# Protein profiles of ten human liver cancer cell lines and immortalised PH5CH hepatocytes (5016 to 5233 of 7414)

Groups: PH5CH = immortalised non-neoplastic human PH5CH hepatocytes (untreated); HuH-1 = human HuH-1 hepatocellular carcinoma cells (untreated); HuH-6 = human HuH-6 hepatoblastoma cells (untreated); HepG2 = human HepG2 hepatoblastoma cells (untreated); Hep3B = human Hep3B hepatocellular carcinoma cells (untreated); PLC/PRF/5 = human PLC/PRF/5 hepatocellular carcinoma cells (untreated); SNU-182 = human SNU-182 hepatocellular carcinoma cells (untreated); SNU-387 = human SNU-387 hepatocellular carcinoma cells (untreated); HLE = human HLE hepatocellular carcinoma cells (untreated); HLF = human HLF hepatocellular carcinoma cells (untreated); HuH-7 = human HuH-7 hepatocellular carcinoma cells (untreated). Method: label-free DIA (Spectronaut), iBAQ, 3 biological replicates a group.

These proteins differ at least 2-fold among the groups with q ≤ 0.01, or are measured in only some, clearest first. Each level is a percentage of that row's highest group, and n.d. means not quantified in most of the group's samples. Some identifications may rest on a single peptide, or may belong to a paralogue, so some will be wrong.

Gene name,PH5CH,HuH-1,HuH-6,HepG2,Hep3B,PLC/PRF/5,SNU-182,SNU-387,HLE,HLF,HuH-7
SRF,31,17,23,41,18,100,32,48,42,42,28
FMC1,88,88,100,82,39,32,78,34,47,30,66
RRP36,82,60,57,100,81,56,53,48,77,76,36
SYTL4,23,16,n.d.,n.d.,n.d.,n.d.,n.d.,100,9,n.d.,n.d.
GEM,75,54,41,100,63,57,33,89,79,71,66
ASCC3,46,62,100,78,59,54,29,84,52,61,62
ARHGAP11A,100,41,46,8,61,28,14,18,42,36,44
FBL,50,96,72,100,66,63,67,40,79,78,65
ZNF883,41,97,50,57,85,53,48,10,57,93,100
UBE2M,97,70,55,37,91,87,79,87,100,92,73
ACTR8,54,88,60,74,94,84,52,24,100,65,52
BCKDHA,39,74,48,83,69,98,79,100,45,51,86
RPA2,64,64,41,44,48,63,72,60,100,94,66
NSMCE2,100,32,42,47,51,26,40,28,40,37,33
NUB1,35,85,75,41,29,64,45,100,21,41,70
CEPT1,28,62,64,47,53,41,34,100,37,17,40
FZD7,70,n.d.,n.d.,n.d.,n.d.,n.d.,100,n.d.,45,49,34
NAB1,52,n.d.,52,23,24,63,100,16,53,56,18
ACLY,39,39,33,32,51,43,74,23,46,100,53
VPS26A,74,78,50,75,49,87,68,100,98,98,54
WARS2,55,50,57,100,56,41,34,53,68,62,52
TMEM86B,n.d.,10,n.d.,58,100,84,n.d.,n.d.,n.d.,n.d.,63
HDHD2,42,66,99,100,69,41,87,30,39,39,52
BRCA1,83,40,63,43,44,36,26,46,100,87,33
MMADHC,78,21,62,30,45,80,44,91,48,45,100
SDCBP2,44,92,100,24,76,73,26,25,33,24,31
TATDN3,36,37,47,21,n.d.,61,86,25,76,100,40
NRDC,58,63,49,30,32,46,47,42,68,100,44
FAM76A,20,12,55,51,17,23,17,30,100,82,31
CAMLG,63,51,46,40,31,98,100,69,85,71,48
PPIP5K2,50,94,34,43,79,56,100,86,79,59,85
VAV2,80,87,87,73,96,90,86,35,75,64,100
RAB4B,29,17,34,30,66,100,67,76,20,25,36
CCNL2,37,48,100,44,62,49,25,21,34,44,61
DNAH8,65,44,40,50,60,30,39,100,33,38,65
NKIRAS1,45,68,52,16,15,30,39,57,100,74,82
CTDSP1,19,61,33,87,43,54,24,100,20,47,33
NR4A2,n.d.,n.d.,n.d.,n.d.,n.d.,100,n.d.,n.d.,n.d.,n.d.,11
MT-ATP8,12,100,46,84,18,67,36,n.d.,14,48,38
FURIN,n.d.,n.d.,22,24,52,46,17,n.d.,4,25,100
RAB3D,82,34,54,30,79,95,43,100,47,57,79
JAK1,16,52,21,30,22,53,22,35,100,71,41
SCOC,43,32,23,31,27,13,67,41,100,68,66
ADSS2,65,60,45,41,100,48,92,78,44,63,86
SLC39A6,73,24,24,56,34,44,62,90,75,100,29
WRAP53,89,100,58,59,74,30,20,26,87,94,63
ARPC5L,78,56,53,43,59,33,64,100,39,26,65
COMMD3,59,55,41,34,56,50,57,87,94,80,100
COPA,40,65,72,67,65,100,58,75,44,45,63
NPLOC4,53,67,51,61,80,88,70,60,100,75,34
SF3B2,60,46,40,49,100,38,38,44,77,57,48
MRPS33,66,59,64,100,29,64,76,74,50,45,43
GTF2E2,75,64,77,100,80,82,42,41,58,56,96
NPM1,41,75,100,56,36,44,67,28,85,74,52
TRIR,100,12,16,28,88,19,57,49,29,24,77
DNAJC12,n.d.,n.d.,n.d.,100,29,58,34,n.d.,n.d.,n.d.,n.d.
CCNL1,66,84,80,86,76,100,12,58,35,47,46
PDGFC,17,n.d.,n.d.,n.d.,n.d.,n.d.,82,100,81,49,n.d.
CERS1,46,n.d.,100,68,23,n.d.,52,n.d.,n.d.,n.d.,45
SAFB2,54,100,79,77,92,72,42,49,78,76,98
ATP5F1A,42,67,53,91,55,100,57,54,57,48,70
WDR36,61,69,45,91,49,77,76,46,98,100,52
FLAD1,43,100,42,40,99,44,57,27,32,39,37
WDR74,74,69,74,93,53,47,35,33,100,67,56
TFB2M,81,100,57,64,66,88,48,37,40,45,60
PPT1,34,54,100,72,45,69,57,49,34,47,37
CTU2,65,100,71,56,47,29,28,54,81,91,81
SDHD,51,100,38,93,28,95,64,51,51,54,34
CFAP97,95,16,27,38,46,n.d.,n.d.,36,75,100,n.d.
SDHA,61,62,36,91,48,86,100,48,46,63,53
PSME3,70,92,100,70,72,55,49,45,77,78,61
NT5C3B,29,30,54,73,31,63,41,41,69,100,39
PRMT6,18,100,38,96,56,52,n.d.,43,52,78,n.d.
SNX6,52,56,32,69,34,67,71,96,100,65,35
PPIC,18,28,41,13,15,40,100,61,21,34,18
HSPBP1,46,54,26,34,56,65,49,34,68,100,49
MUS81,48,31,35,10,54,n.d.,n.d.,99,92,73,100
HDAC3,92,72,55,54,67,25,100,85,68,70,61
UBR5,80,99,69,68,76,59,30,29,100,52,90
DDB1,65,75,76,91,47,53,100,55,63,64,89
LASP1,71,100,30,50,73,40,70,81,45,72,74
PRDX3,65,81,56,100,58,98,46,87,66,65,98
SZRD1,100,28,78,30,49,55,43,61,74,84,45
IWS1,82,44,100,80,90,52,65,40,48,56,76
FAM210A,32,100,11,29,24,36,44,33,17,23,24
MSH3,63,56,42,71,37,56,84,77,100,90,37
ARMCX1,20,12,10,6,14,9,12,41,100,20,n.d.
CREB3L3,n.d.,58,n.d.,20,n.d.,100,n.d.,n.d.,n.d.,n.d.,28
SPECC1,65,80,51,9,45,25,98,100,62,29,17
ABI2,71,42,50,63,43,52,65,100,73,74,48
FKBP3,61,100,45,86,84,86,90,48,57,61,46
PRKAR2A,29,100,48,61,33,51,72,65,64,42,61
RMI1,74,43,66,26,77,21,42,74,95,100,63
MED22,100,21,33,17,72,9,29,18,54,23,53
MRI1,50,76,42,43,43,88,54,100,49,44,85
NYAP2,13,n.d.,n.d.,n.d.,n.d.,n.d.,100,n.d.,n.d.,n.d.,n.d.
ACP1,37,69,32,100,58,76,94,58,67,45,51
VPS35L,57,12,59,n.d.,n.d.,n.d.,64,100,7,68,22
ARFGAP2,43,47,56,56,100,42,62,49,43,54,58
CBX1,73,39,51,46,100,24,49,64,53,43,97
ADIRF,n.d.,20,n.d.,n.d.,n.d.,n.d.,n.d.,100,n.d.,n.d.,n.d.
MEPCE,100,92,36,52,76,62,54,35,37,45,57
STAT5B,21,50,57,100,41,61,76,35,26,42,41
MRPS31,54,68,78,100,24,71,81,52,47,41,47
TOPBP1,100,74,75,14,53,44,47,30,60,51,56
DAD1,37,42,67,82,64,80,56,100,49,48,76
LAMTOR1,48,26,32,22,37,36,51,100,69,33,31
KAZN,15,n.d.,100,60,n.d.,n.d.,21,n.d.,n.d.,n.d.,n.d.
KIF18A,97,16,84,n.d.,77,n.d.,35,n.d.,100,90,38
ABCB6,58,44,29,35,41,43,61,100,47,48,42
UPF3A,31,6,29,88,96,100,n.d.,41,n.d.,41,74
LARP1,59,77,74,53,44,46,79,60,100,87,63
USO1,42,57,51,73,43,100,94,66,42,57,72
EXOC6,79,100,35,40,95,71,39,76,39,42,52
TNK1,60,65,100,24,71,n.d.,38,40,n.d.,n.d.,18
GSK3A,59,55,40,46,59,84,100,55,95,85,48
KDM8,35,46,100,90,50,51,47,14,28,34,52
CSDE1,85,62,69,42,56,59,57,61,87,100,64
FUCA2,4,9,25,31,30,100,31,18,4,10,21
CHTF8,51,100,61,24,21,67,n.d.,n.d.,49,98,86
MRPL54,59,74,38,70,100,46,45,97,67,59,77
COQ4,33,61,100,50,38,23,n.d.,71,28,30,45
RP9,100,75,68,67,77,67,41,23,86,67,29
PSMD5,60,100,45,55,89,76,81,93,67,62,97
FEZ2,24,51,55,79,47,79,78,72,51,45,100
ST3GAL1,12,7,n.d.,34,n.d.,n.d.,100,12,n.d.,n.d.,n.d.
TBCK,24,20,37,85,51,57,100,25,13,10,8
POLR2M,64,31,62,51,100,34,99,65,30,21,59
RAD51C,75,61,100,40,27,53,26,25,72,83,51
ROMO1,26,81,45,100,77,92,45,23,80,68,54
ACBD6,100,45,73,29,66,46,43,59,65,61,35
SPIN1,87,47,69,43,100,29,59,87,44,53,50
ARFRP1,55,53,79,100,41,34,71,48,17,30,50
NDRG3,56,70,53,42,44,55,41,56,100,87,42
TMPO,95,100,70,40,93,82,52,70,100,81,93
DYNLL2,70,62,88,85,60,37,91,97,47,25,100
ITGB2,n.d.,n.d.,100,11,n.d.,n.d.,n.d.,n.d.,n.d.,n.d.,n.d.
ME2,47,60,67,52,38,100,77,68,35,50,99
ORMDL2,52,100,99,31,59,53,42,61,97,68,98
PDHX,37,55,76,100,87,70,85,40,48,43,78
HSCB,41,40,50,80,100,70,42,12,80,51,63
CEP112,n.d.,n.d.,n.d.,n.d.,n.d.,12,46,100,35,44,n.d.
YTHDC2,36,87,37,47,58,72,46,69,100,81,49
NDUFA6,45,53,47,100,41,44,34,64,26,31,35
CEP76,38,46,30,31,39,48,88,52,40,52,100
GAB1,38,51,57,56,100,18,9,14,49,52,83
UBE2Q1,56,70,68,29,86,100,88,40,59,75,65
PPIG,37,96,97,100,59,69,64,41,38,35,73
MRPS12,71,70,66,100,28,69,66,56,66,50,35
NECAP1,63,12,97,62,62,60,44,34,100,99,53
RABGAP1,86,55,34,66,49,67,100,60,68,65,68
MASP1,n.d.,n.d.,n.d.,n.d.,11,n.d.,n.d.,9,n.d.,n.d.,100
BBS7,9,n.d.,9,42,n.d.,8,100,31,52,56,9
KCTD3,59,100,19,49,65,75,33,68,50,75,56
CPTP,69,32,100,16,52,49,24,64,68,67,18
TAF2,80,100,53,53,81,54,38,21,41,33,42
FAM111B,53,33,58,25,66,43,n.d.,18,100,55,n.d.
CCDC93,64,44,57,47,37,43,52,100,46,39,47
COP1,14,18,100,27,33,31,33,30,31,34,30
SGF29,67,65,70,62,100,37,39,91,66,59,80
CENPF,73,59,65,14,100,25,39,42,78,98,91
NUP42,94,70,73,57,100,35,53,47,46,45,57
PPP1R12A,75,70,51,44,48,46,100,100,72,70,77
GIT2,70,34,56,59,68,43,75,100,73,79,58
BRIP1,94,58,38,59,59,77,31,17,94,92,100
PTRHD1,39,50,91,46,49,100,56,29,42,55,54
MGAT4B,42,55,32,45,27,20,30,100,39,36,21
TMEM184A,24,52,16,19,100,n.d.,n.d.,n.d.,n.d.,n.d.,21
PPP3CC,31,n.d.,n.d.,12,n.d.,58,18,46,100,72,n.d.
TAOK1,67,63,38,41,44,64,54,68,81,100,39
GGPS1,56,52,25,50,100,76,73,47,21,37,70
ASB1,54,22,32,64,100,11,41,35,48,46,30
DTYMK,69,59,51,57,62,56,37,93,75,100,72
MRPL47,56,95,76,100,53,54,55,38,52,63,55
NDUFB5,36,67,48,100,57,55,56,54,28,38,57
MAFF,100,25,54,35,43,44,39,35,54,42,54
PAX6,n.d.,n.d.,n.d.,n.d.,n.d.,n.d.,100,n.d.,9,n.d.,9
SFT2D3,46,23,32,64,100,63,44,22,21,31,59
TMCC1,17,19,53,22,31,15,100,53,n.d.,13,35
E2F4,74,n.d.,83,38,100,32,28,94,32,22,16
RAB1A,29,41,73,63,45,100,58,59,39,49,70
ATP6V1A,52,78,57,73,83,88,45,65,51,47,100
WIZ,95,39,50,45,100,38,40,31,68,71,80
PQBP1,82,64,57,50,63,63,36,71,100,96,86
UBAP2L,82,90,68,47,81,54,100,67,77,73,78
TRMT61A,64,78,100,72,34,49,50,32,73,78,62
FAM136A,28,77,47,100,54,74,50,29,33,29,62
NCOA2,40,37,12,23,65,12,26,75,15,40,100
PPIH,70,71,100,41,46,46,82,84,68,52,55
RPL18,62,77,91,86,59,100,75,33,61,89,53
POLR2K,100,57,64,72,68,29,61,47,56,53,40
TATDN1,56,79,67,43,43,46,71,32,100,65,51
MRPL35,41,80,58,100,40,61,41,25,46,52,36
MTERF4,57,36,60,100,45,47,42,33,60,59,25
VAMP5,65,25,12,15,48,40,n.d.,100,n.d.,n.d.,48
RIPK2,66,13,9,5,10,100,63,7,30,50,8
BAG5,65,64,60,68,56,85,100,66,51,49,37
PDAP1,76,42,48,34,46,39,55,100,47,43,46
TRIM33,71,53,92,100,68,46,39,52,65,63,70
YWHAB,63,51,49,44,49,48,65,100,57,60,46
MRPS18B,69,75,71,100,30,50,57,30,43,48,55
TEX264,32,78,63,50,35,100,55,61,93,73,36
LRR1,100,72,74,58,13,7,11,32,60,53,61
HAUS7,100,14,26,17,52,n.d.,65,94,76,29,48
EXOSC1,58,100,69,75,82,49,69,41,98,80,67
LYRM4,44,74,62,69,45,53,56,30,100,76,53
SLC6A19,n.d.,18,n.d.,n.d.,64,n.d.,n.d.,n.d.,n.d.,n.d.,100
GEMIN4,77,100,74,53,45,28,42,37,72,92,47
TRAFD1,57,33,63,30,54,54,61,43,74,68,100
RAB14,67,93,100,72,83,67,93,89,47,51,95
MCUB,75,9,n.d.,n.d.,n.d.,100,53,26,16,43,n.d.
ACVR1,24,18,43,22,100,48,26,90,25,14,34
OSBPL1A,43,35,11,n.d.,100,48,52,n.d.,74,85,9
NCLN,53,63,70,72,61,100,57,58,41,52,77
JADE3,28,86,91,53,27,100,16,32,29,18,39
TRMU,38,63,100,76,41,52,30,32,33,38,70
HAO1,12,100,n.d.,n.d.,n.d.,n.d.,n.d.,n.d.,n.d.,n.d.,n.d.
PPIAL4C,61,69,49,32,100,69,46,66,70,53,37